Polar metabolite levels in Salmonella Typhimurium grown in rich LB medium versus low-pH, low-magnesium, low-iron medium

Salmonella enterica serovar Typhimurium ATCC 14028 was pre-grown overnight in LB broth. It was then either grown briefly in fresh LB or moved to a defined low-pH, low-magnesium, low-iron medium (LPM) with glycerol as the carbon source and harvested after 4 or 20 hours. LPM mimics conditions inside the host-cell vacuole and switches on Salmonella virulence genes. Polar metabolites were measured by GC-MS after derivatization.

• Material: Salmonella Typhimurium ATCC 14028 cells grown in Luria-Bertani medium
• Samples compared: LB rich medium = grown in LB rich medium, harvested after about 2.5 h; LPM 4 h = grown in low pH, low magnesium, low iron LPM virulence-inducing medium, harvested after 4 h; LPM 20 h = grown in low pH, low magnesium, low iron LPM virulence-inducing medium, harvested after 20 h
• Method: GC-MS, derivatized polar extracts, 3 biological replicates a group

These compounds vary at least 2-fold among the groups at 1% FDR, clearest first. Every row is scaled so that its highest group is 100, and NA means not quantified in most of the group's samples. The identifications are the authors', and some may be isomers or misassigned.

Name,LB rich medium,LPM 4 h,LPM 20 h
Glycine,20,56,100
"1,3-Diaminopropane",100,26,19
Alanine,19,53,100
Valine,19,100,44
Tyrosine,22,38,100
Serine,21,32,100
Putrescine,23,72,100
Glutamic acid,22,23,100
Lysine,23,27,100
Palmitoleic acid,100,27,19
dCMP,37,22,100
Dihydroxyacetone phosphate,100,24,22
Glucose 6-phosphate,100,34,24
Malonic acid,100,32,23
Urocanic acid,24,70,100
Threonine,22,100,33
Spermidine,100,26,28
Pyruvic acid,100,32,20
Urea,24,100,84
Cytosine,26,26,100
Adenine,100,23,89
Glycolic acid,100,27,25
Nicotinic acid,100,21,57
Adenosine,31,21,100
4-Hydroxyphenyllactic acid,26,79,100
Uracil,26,100,41
Malic acid,23,100,42
"2,6-Diaminopimelic acid",33,26,100
Succinic acid,28,100,53
Hypoxanthine,35,100,31
Glucose,42,100,73

Most amino acids, including glycine, alanine, serine, tyrosine, glutamate and lysine, peak after 20 hours in LPM, whereas valine and threonine peak at 4 hours. Glycolytic intermediates such as glucose 6-phosphate, dihydroxyacetone phosphate and pyruvate are highest in LB. Among the polyamines, putrescine peaks at 20 hours in LPM, while spermidine and 1,3-diaminopropane are highest in LB; note that the LB culture was in exponential growth and the 20-hour LPM culture was in stationary phase, so growth phase differs along with the medium.